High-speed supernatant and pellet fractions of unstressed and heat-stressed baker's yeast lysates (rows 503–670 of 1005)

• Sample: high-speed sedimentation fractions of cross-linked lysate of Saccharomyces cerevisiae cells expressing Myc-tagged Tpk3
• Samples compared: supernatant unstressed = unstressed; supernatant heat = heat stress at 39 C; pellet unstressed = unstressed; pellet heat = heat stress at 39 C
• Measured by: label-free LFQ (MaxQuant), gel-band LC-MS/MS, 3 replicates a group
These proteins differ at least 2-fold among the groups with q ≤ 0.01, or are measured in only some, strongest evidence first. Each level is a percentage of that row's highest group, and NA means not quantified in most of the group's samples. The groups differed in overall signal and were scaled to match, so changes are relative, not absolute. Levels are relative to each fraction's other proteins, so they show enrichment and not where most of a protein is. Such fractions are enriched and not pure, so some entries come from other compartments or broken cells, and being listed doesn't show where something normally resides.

{"gene": "MEU1", "supernatant unstressed": 39, "supernatant heat": 25, "pellet unstressed": "NA", "pellet heat": 100}
{"gene": "NUP100", "supernatant unstressed": 21, "supernatant heat": 20, "pellet unstressed": 100, "pellet heat": 34}
{"gene": "MAS2", "supernatant unstressed": 35, "supernatant heat": 24, "pellet unstressed": 27, "pellet heat": 100}
{"gene": "RPL10", "supernatant unstressed": 100, "supernatant heat": 92, "pellet unstressed": 40, "pellet heat": 32}
{"gene": "RPL9A", "supernatant unstressed": 100, "supernatant heat": 79, "pellet unstressed": 46, "pellet heat": 20}
{"gene": "SSZ1", "supernatant unstressed": 100, "supernatant heat": 79, "pellet unstressed": 44, "pellet heat": 30}
{"gene": "RAT1", "supernatant unstressed": 20, "supernatant heat": 19, "pellet unstressed": 100, "pellet heat": 28}
{"gene": "APT1", "supernatant unstressed": 100, "supernatant heat": 78, "pellet unstressed": "NA", "pellet heat": 23}
{"gene": "PRE8", "supernatant unstressed": 30, "supernatant heat": 26, "pellet unstressed": "NA", "pellet heat": 100}
{"gene": "MRD1", "supernatant unstressed": 28, "supernatant heat": 25, "pellet unstressed": 100, "pellet heat": 37}
{"gene": "PAB1", "supernatant unstressed": 100, "supernatant heat": 87, "pellet unstressed": 70, "pellet heat": 34}
{"gene": "YOP1", "supernatant unstressed": 77, "supernatant heat": 100, "pellet unstressed": 41, "pellet heat": 27}
{"gene": "NAT1", "supernatant unstressed": 100, "supernatant heat": 80, "pellet unstressed": 23, "pellet heat": 17}
{"gene": "ACO2", "supernatant unstressed": 100, "supernatant heat": 74, "pellet unstressed": "NA", "pellet heat": 27}
{"gene": "RPS23B/RPS23A", "supernatant unstressed": 100, "supernatant heat": 86, "pellet unstressed": 21, "pellet heat": 15}
{"gene": "MCM6", "supernatant unstressed": 34, "supernatant heat": 25, "pellet unstressed": 45, "pellet heat": 100}
{"gene": "TRP3", "supernatant unstressed": 100, "supernatant heat": 86, "pellet unstressed": 29, "pellet heat": 22}
{"gene": "TCD2", "supernatant unstressed": 28, "supernatant heat": 22, "pellet unstressed": "NA", "pellet heat": 100}
{"gene": "HRK1", "supernatant unstressed": 29, "supernatant heat": 38, "pellet unstressed": 100, "pellet heat": 98}
{"gene": "RPL4A", "supernatant unstressed": 100, "supernatant heat": 85, "pellet unstressed": 49, "pellet heat": 31}
{"gene": "GGA1", "supernatant unstressed": 32, "supernatant heat": 39, "pellet unstressed": "NA", "pellet heat": 100}
{"gene": "ARO9", "supernatant unstressed": "NA", "supernatant heat": 28, "pellet unstressed": "NA", "pellet heat": 100}
{"gene": "NIP1", "supernatant unstressed": 100, "supernatant heat": 73, "pellet unstressed": 49, "pellet heat": 27}
{"gene": "SAR1", "supernatant unstressed": 100, "supernatant heat": 95, "pellet unstressed": 32, "pellet heat": 30}
{"gene": "ALD2", "supernatant unstressed": 25, "supernatant heat": 49, "pellet unstressed": "NA", "pellet heat": 100}
{"gene": "TIF1", "supernatant unstressed": 100, "supernatant heat": 86, "pellet unstressed": 64, "pellet heat": 30}
{"gene": "YME1", "supernatant unstressed": 25, "supernatant heat": 25, "pellet unstressed": 100, "pellet heat": 62}
{"gene": "ASC1", "supernatant unstressed": 100, "supernatant heat": 86, "pellet unstressed": 36, "pellet heat": 33}
{"gene": "CIC1", "supernatant unstressed": 20, "supernatant heat": 24, "pellet unstressed": 100, "pellet heat": 59}
{"gene": "RPL15A", "supernatant unstressed": 100, "supernatant heat": 91, "pellet unstressed": 58, "pellet heat": 29}
{"gene": "PUS1", "supernatant unstressed": 100, "supernatant heat": 88, "pellet unstressed": 26, "pellet heat": "NA"}
{"gene": "ILV6", "supernatant unstressed": 93, "supernatant heat": 100, "pellet unstressed": "NA", "pellet heat": 21}
{"gene": "CYM1", "supernatant unstressed": 47, "supernatant heat": 31, "pellet unstressed": "NA", "pellet heat": 100}
{"gene": "FUS3", "supernatant unstressed": 38, "supernatant heat": 28, "pellet unstressed": "NA", "pellet heat": 100}
{"gene": "SHS1", "supernatant unstressed": 39, "supernatant heat": 33, "pellet unstressed": 93, "pellet heat": 100}
{"gene": "GSY1", "supernatant unstressed": 23, "supernatant heat": 18, "pellet unstressed": "NA", "pellet heat": 100}
{"gene": "RPL18B/RPL18A", "supernatant unstressed": 100, "supernatant heat": 78, "pellet unstressed": 67, "pellet heat": 25}
{"gene": "BAT2", "supernatant unstressed": 28, "supernatant heat": 25, "pellet unstressed": "NA", "pellet heat": 100}
{"gene": "ROK1", "supernatant unstressed": 24, "supernatant heat": 29, "pellet unstressed": 100, "pellet heat": 55}
{"gene": "RRP43", "supernatant unstressed": 20, "supernatant heat": 28, "pellet unstressed": 100, "pellet heat": 81}
{"gene": "APA1", "supernatant unstressed": 87, "supernatant heat": 100, "pellet unstressed": "NA", "pellet heat": 24}
{"gene": "GDI1", "supernatant unstressed": 100, "supernatant heat": 95, "pellet unstressed": "NA", "pellet heat": 22}
{"gene": "MRPL8", "supernatant unstressed": 22, "supernatant heat": "NA", "pellet unstressed": "NA", "pellet heat": 100}
{"gene": "ERG24", "supernatant unstressed": 43, "supernatant heat": 32, "pellet unstressed": 100, "pellet heat": 61}
{"gene": "CBR1", "supernatant unstressed": 100, "supernatant heat": 71, "pellet unstressed": 67, "pellet heat": 15}
{"gene": "SEC4", "supernatant unstressed": 84, "supernatant heat": 100, "pellet unstressed": 44, "pellet heat": 27}
{"gene": "STT4", "supernatant unstressed": 34, "supernatant heat": 31, "pellet unstressed": 100, "pellet heat": 77}
{"gene": "YRO2", "supernatant unstressed": 22, "supernatant heat": 31, "pellet unstressed": "NA", "pellet heat": 100}
{"gene": "RPL7A", "supernatant unstressed": 100, "supernatant heat": 86, "pellet unstressed": 69, "pellet heat": 30}
{"gene": "PTA1", "supernatant unstressed": 30, "supernatant heat": 31, "pellet unstressed": 100, "pellet heat": 63}
{"gene": "CBP3", "supernatant unstressed": 41, "supernatant heat": 34, "pellet unstressed": 100, "pellet heat": 75}
{"gene": "PHM7", "supernatant unstressed": "NA", "supernatant heat": 20, "pellet unstressed": "NA", "pellet heat": 100}
{"gene": "NOP6", "supernatant unstressed": 15, "supernatant heat": 24, "pellet unstressed": 100, "pellet heat": 100}
{"gene": "FMP45", "supernatant unstressed": "NA", "supernatant heat": 20, "pellet unstressed": "NA", "pellet heat": 100}
{"gene": "YNK1", "supernatant unstressed": 92, "supernatant heat": 100, "pellet unstressed": "NA", "pellet heat": 27}
{"gene": "OST3", "supernatant unstressed": 35, "supernatant heat": 27, "pellet unstressed": 100, "pellet heat": "NA"}
{"gene": "CDC12", "supernatant unstressed": 30, "supernatant heat": 34, "pellet unstressed": 100, "pellet heat": 36}
{"gene": "HHF1", "supernatant unstressed": 31, "supernatant heat": 28, "pellet unstressed": 100, "pellet heat": 65}
{"gene": "YNR021W", "supernatant unstressed": 47, "supernatant heat": 41, "pellet unstressed": 100, "pellet heat": 31}
{"gene": "RCL1", "supernatant unstressed": 24, "supernatant heat": 33, "pellet unstressed": 100, "pellet heat": 60}
{"gene": "VMA13", "supernatant unstressed": 100, "supernatant heat": 97, "pellet unstressed": 36, "pellet heat": 22}
{"gene": "TOM71", "supernatant unstressed": 37, "supernatant heat": 33, "pellet unstressed": 100, "pellet heat": 66}
{"gene": "MRP4", "supernatant unstressed": 35, "supernatant heat": 31, "pellet unstressed": "NA", "pellet heat": 100}
{"gene": "HXT5", "supernatant unstressed": 28, "supernatant heat": 47, "pellet unstressed": "NA", "pellet heat": 100}
{"gene": "PMT1", "supernatant unstressed": 98, "supernatant heat": 100, "pellet unstressed": 30, "pellet heat": 54}
{"gene": "YPL225W", "supernatant unstressed": 86, "supernatant heat": 100, "pellet unstressed": "NA", "pellet heat": 33}
{"gene": "WBP1", "supernatant unstressed": 36, "supernatant heat": 31, "pellet unstressed": 100, "pellet heat": 52}
{"gene": "RPS2", "supernatant unstressed": 100, "supernatant heat": 91, "pellet unstressed": 60, "pellet heat": 33}
{"gene": "NSA1", "supernatant unstressed": 37, "supernatant heat": 34, "pellet unstressed": 100, "pellet heat": 74}
{"gene": "PSE1", "supernatant unstressed": 28, "supernatant heat": 28, "pellet unstressed": 100, "pellet heat": 44}
{"gene": "SEC61", "supernatant unstressed": 31, "supernatant heat": 31, "pellet unstressed": 100, "pellet heat": 39}
{"gene": "DUS3", "supernatant unstressed": 27, "supernatant heat": 26, "pellet unstressed": 100, "pellet heat": 60}
{"gene": "FRA1", "supernatant unstressed": 30, "supernatant heat": 31, "pellet unstressed": "NA", "pellet heat": 100}
{"gene": "NPL3", "supernatant unstressed": 35, "supernatant heat": 42, "pellet unstressed": 100, "pellet heat": 35}
{"gene": "CCT8", "supernatant unstressed": 100, "supernatant heat": 87, "pellet unstressed": 37, "pellet heat": 51}
{"gene": "RPL16B", "supernatant unstressed": 100, "supernatant heat": 82, "pellet unstressed": 65, "pellet heat": 30}
{"gene": "RHO1", "supernatant unstressed": 31, "supernatant heat": 37, "pellet unstressed": 100, "pellet heat": 77}
{"gene": "YCK2", "supernatant unstressed": 28, "supernatant heat": 32, "pellet unstressed": 97, "pellet heat": 100}
{"gene": "ALD5", "supernatant unstressed": 100, "supernatant heat": 74, "pellet unstressed": "NA", "pellet heat": 31}
{"gene": "PRE10", "supernatant unstressed": 32, "supernatant heat": 36, "pellet unstressed": "NA", "pellet heat": 100}
{"gene": "YME2", "supernatant unstressed": 27, "supernatant heat": 29, "pellet unstressed": 100, "pellet heat": 35}
{"gene": "MCM5", "supernatant unstressed": 36, "supernatant heat": 37, "pellet unstressed": 79, "pellet heat": 100}
{"gene": "CAR1", "supernatant unstressed": 37, "supernatant heat": 38, "pellet unstressed": "NA", "pellet heat": 100}
{"gene": "RPS26A", "supernatant unstressed": 100, "supernatant heat": 91, "pellet unstressed": 79, "pellet heat": 30}
{"gene": "RPT1", "supernatant unstressed": 89, "supernatant heat": 100, "pellet unstressed": 32, "pellet heat": 49}
{"gene": "HIS1", "supernatant unstressed": 100, "supernatant heat": 83, "pellet unstressed": "NA", "pellet heat": 35}
{"gene": "BCY1", "supernatant unstressed": 94, "supernatant heat": 100, "pellet unstressed": 13, "pellet heat": 20}
{"gene": "RPL11B/RPL11A", "supernatant unstressed": 100, "supernatant heat": 88, "pellet unstressed": 65, "pellet heat": 31}
{"gene": "RBG2", "supernatant unstressed": 54, "supernatant heat": 34, "pellet unstressed": 50, "pellet heat": 100}
{"gene": "YDJ1", "supernatant unstressed": 54, "supernatant heat": 79, "pellet unstressed": 28, "pellet heat": 100}
{"gene": "LOS1", "supernatant unstressed": 34, "supernatant heat": 25, "pellet unstressed": 67, "pellet heat": 100}
{"gene": "YBR056W", "supernatant unstressed": 25, "supernatant heat": 25, "pellet unstressed": "NA", "pellet heat": 100}
{"gene": "MRPS9", "supernatant unstressed": 15, "supernatant heat": "NA", "pellet unstressed": "NA", "pellet heat": 100}
{"gene": "STE24", "supernatant unstressed": 76, "supernatant heat": 100, "pellet unstressed": 53, "pellet heat": 32}
{"gene": "URA2", "supernatant unstressed": 100, "supernatant heat": 88, "pellet unstressed": 42, "pellet heat": 40}
{"gene": "SSC1", "supernatant unstressed": 61, "supernatant heat": 72, "pellet unstressed": 33, "pellet heat": 100}
{"gene": "TYS1", "supernatant unstressed": 100, "supernatant heat": 89, "pellet unstressed": "NA", "pellet heat": 24}
{"gene": "NUP116", "supernatant unstressed": 24, "supernatant heat": 29, "pellet unstressed": 100, "pellet heat": 58}
{"gene": "TIF4631", "supernatant unstressed": 100, "supernatant heat": 84, "pellet unstressed": 53, "pellet heat": 30}
{"gene": "SEC15", "supernatant unstressed": 16, "supernatant heat": 20, "pellet unstressed": "NA", "pellet heat": 100}
{"gene": "SSF1", "supernatant unstressed": 32, "supernatant heat": 28, "pellet unstressed": 100, "pellet heat": 63}
{"gene": "RSC30/YHR054C", "supernatant unstressed": 46, "supernatant heat": 20, "pellet unstressed": "NA", "pellet heat": 100}
{"gene": "RPL30", "supernatant unstressed": 100, "supernatant heat": 88, "pellet unstressed": 70, "pellet heat": 27}
{"gene": "MIC60", "supernatant unstressed": 31, "supernatant heat": 34, "pellet unstressed": 100, "pellet heat": 76}
{"gene": "GAS1", "supernatant unstressed": 30, "supernatant heat": 28, "pellet unstressed": 100, "pellet heat": 67}
{"gene": "SRP72", "supernatant unstressed": 36, "supernatant heat": 35, "pellet unstressed": 100, "pellet heat": 51}
{"gene": "PRE6", "supernatant unstressed": 39, "supernatant heat": 37, "pellet unstressed": "NA", "pellet heat": 100}
{"gene": "ASP1", "supernatant unstressed": 100, "supernatant heat": 88, "pellet unstressed": 35, "pellet heat": 45}
{"gene": "GUA1", "supernatant unstressed": 100, "supernatant heat": 87, "pellet unstressed": 36, "pellet heat": 52}
{"gene": "ACC1", "supernatant unstressed": 100, "supernatant heat": 92, "pellet unstressed": 52, "pellet heat": 37}
{"gene": "SSB1", "supernatant unstressed": 100, "supernatant heat": 79, "pellet unstressed": 73, "pellet heat": 40}
{"gene": "YDL124W", "supernatant unstressed": 49, "supernatant heat": 76, "pellet unstressed": "NA", "pellet heat": 100}
{"gene": "SLA2", "supernatant unstressed": 35, "supernatant heat": 37, "pellet unstressed": 100, "pellet heat": 40}
{"gene": "SEC27", "supernatant unstressed": 100, "supernatant heat": 90, "pellet unstressed": 54, "pellet heat": 37}
{"gene": "TIM44", "supernatant unstressed": 83, "supernatant heat": 100, "pellet unstressed": 46, "pellet heat": 18}
{"gene": "DAK1", "supernatant unstressed": 60, "supernatant heat": 100, "pellet unstressed": "NA", "pellet heat": 27}
{"gene": "RPL33B", "supernatant unstressed": 100, "supernatant heat": 76, "pellet unstressed": "NA", "pellet heat": 26}
{"gene": "LEM3", "supernatant unstressed": 32, "supernatant heat": 31, "pellet unstressed": 100, "pellet heat": 62}
{"gene": "YPL247C", "supernatant unstressed": 34, "supernatant heat": 51, "pellet unstressed": "NA", "pellet heat": 100}
{"gene": "PDA1", "supernatant unstressed": 75, "supernatant heat": 70, "pellet unstressed": 37, "pellet heat": 100}
{"gene": "RFS1", "supernatant unstressed": 33, "supernatant heat": 35, "pellet unstressed": "NA", "pellet heat": 100}
{"gene": "TUB2", "supernatant unstressed": 100, "supernatant heat": 98, "pellet unstressed": 35, "pellet heat": 28}
{"gene": "SKI6", "supernatant unstressed": 20, "supernatant heat": 21, "pellet unstressed": 100, "pellet heat": 69}
{"gene": "SST2", "supernatant unstressed": 43, "supernatant heat": 30, "pellet unstressed": "NA", "pellet heat": 100}
{"gene": "TUB1", "supernatant unstressed": 100, "supernatant heat": 89, "pellet unstressed": 23, "pellet heat": 47}
{"gene": "TIF34", "supernatant unstressed": 100, "supernatant heat": 81, "pellet unstressed": 23, "pellet heat": 40}
{"gene": "RFC5", "supernatant unstressed": 37, "supernatant heat": 31, "pellet unstressed": 100, "pellet heat": 55}
{"gene": "ILV1", "supernatant unstressed": 100, "supernatant heat": 83, "pellet unstressed": 29, "pellet heat": 43}
{"gene": "DNF1", "supernatant unstressed": 36, "supernatant heat": 32, "pellet unstressed": 100, "pellet heat": "NA"}
{"gene": "MYO5", "supernatant unstressed": 33, "supernatant heat": 44, "pellet unstressed": 100, "pellet heat": 58}
{"gene": "TY1B-ER1", "supernatant unstressed": 23, "supernatant heat": "NA", "pellet unstressed": "NA", "pellet heat": 100}
{"gene": "KEL3", "supernatant unstressed": 100, "supernatant heat": 81, "pellet unstressed": "NA", "pellet heat": 29}
{"gene": "EDC3", "supernatant unstressed": 45, "supernatant heat": 27, "pellet unstressed": 43, "pellet heat": 100}
{"gene": "CAR2", "supernatant unstressed": 32, "supernatant heat": 57, "pellet unstressed": "NA", "pellet heat": 100}
{"gene": "SSA2", "supernatant unstressed": 67, "supernatant heat": 97, "pellet unstressed": 41, "pellet heat": 100}
{"gene": "RSM24", "supernatant unstressed": 29, "supernatant heat": 24, "pellet unstressed": "NA", "pellet heat": 100}
{"gene": "MDH1", "supernatant unstressed": 68, "supernatant heat": 100, "pellet unstressed": "NA", "pellet heat": 24}
{"gene": "ADE12", "supernatant unstressed": 100, "supernatant heat": 82, "pellet unstressed": "NA", "pellet heat": 27}
{"gene": "APM3", "supernatant unstressed": 41, "supernatant heat": 42, "pellet unstressed": "NA", "pellet heat": 100}
{"gene": "DNF2", "supernatant unstressed": "NA", "supernatant heat": 27, "pellet unstressed": 100, "pellet heat": 52}
{"gene": "ZPR1", "supernatant unstressed": 38, "supernatant heat": 100, "pellet unstressed": 34, "pellet heat": 43}
{"gene": "ELO3", "supernatant unstressed": 31, "supernatant heat": 29, "pellet unstressed": 100, "pellet heat": 48}
{"gene": "GCD7", "supernatant unstressed": 35, "supernatant heat": 32, "pellet unstressed": "NA", "pellet heat": 100}
{"gene": "RPS1A", "supernatant unstressed": 100, "supernatant heat": 91, "pellet unstressed": 29, "pellet heat": 26}
{"gene": "BEM2", "supernatant unstressed": 37, "supernatant heat": 39, "pellet unstressed": 100, "pellet heat": 72}
{"gene": "FMP52", "supernatant unstressed": 43, "supernatant heat": 37, "pellet unstressed": "NA", "pellet heat": 100}
{"gene": "DIP5", "supernatant unstressed": "NA", "supernatant heat": "NA", "pellet unstressed": 100, "pellet heat": 33}
{"gene": "MDJ1", "supernatant unstressed": 34, "supernatant heat": 86, "pellet unstressed": "NA", "pellet heat": 100}
{"gene": "BNA5", "supernatant unstressed": 36, "supernatant heat": 35, "pellet unstressed": "NA", "pellet heat": 100}
{"gene": "TAF5", "supernatant unstressed": 38, "supernatant heat": 41, "pellet unstressed": 100, "pellet heat": 59}
{"gene": "TIM50", "supernatant unstressed": 32, "supernatant heat": 34, "pellet unstressed": 100, "pellet heat": 44}
{"gene": "PRP19", "supernatant unstressed": 37, "supernatant heat": 46, "pellet unstressed": 100, "pellet heat": 55}
{"gene": "RMD9", "supernatant unstressed": 36, "supernatant heat": 28, "pellet unstressed": 73, "pellet heat": 100}
{"gene": "MIR1", "supernatant unstressed": 94, "supernatant heat": 84, "pellet unstressed": 100, "pellet heat": 34}
{"gene": "OSH7", "supernatant unstressed": 34, "supernatant heat": 33, "pellet unstressed": 100, "pellet heat": 66}
{"gene": "AYR1", "supernatant unstressed": 79, "supernatant heat": 100, "pellet unstressed": "NA", "pellet heat": 32}
{"gene": "PRE2", "supernatant unstressed": 42, "supernatant heat": 51, "pellet unstressed": "NA", "pellet heat": 100}
{"gene": "EMC1", "supernatant unstressed": 34, "supernatant heat": 32, "pellet unstressed": 100, "pellet heat": 32}
{"gene": "PRE5", "supernatant unstressed": 42, "supernatant heat": 43, "pellet unstressed": "NA", "pellet heat": 100}
{"gene": "DDR48", "supernatant unstressed": 33, "supernatant heat": 100, "pellet unstressed": "NA", "pellet heat": "NA"}
{"gene": "YNL194C", "supernatant unstressed": "NA", "supernatant heat": 25, "pellet unstressed": "NA", "pellet heat": 100}
{"gene": "RSC9", "supernatant unstressed": 41, "supernatant heat": 37, "pellet unstressed": 62, "pellet heat": 100}
{"gene": "RSN1", "supernatant unstressed": 25, "supernatant heat": 27, "pellet unstressed": 100, "pellet heat": 30}
{"gene": "RPL24A", "supernatant unstressed": 99, "supernatant heat": 100, "pellet unstressed": 82, "pellet heat": 30}
{"gene": "RFC1", "supernatant unstressed": 25, "supernatant heat": 27, "pellet unstressed": 100, "pellet heat": 27}
{"gene": "CCT2", "supernatant unstressed": 100, "supernatant heat": 86, "pellet unstressed": 24, "pellet heat": 52}
{"gene": "YOL057W", "supernatant unstressed": 100, "supernatant heat": 80, "pellet unstressed": "NA", "pellet heat": 34}
{"gene": "AAC1", "supernatant unstressed": 35, "supernatant heat": 40, "pellet unstressed": 100, "pellet heat": "NA"}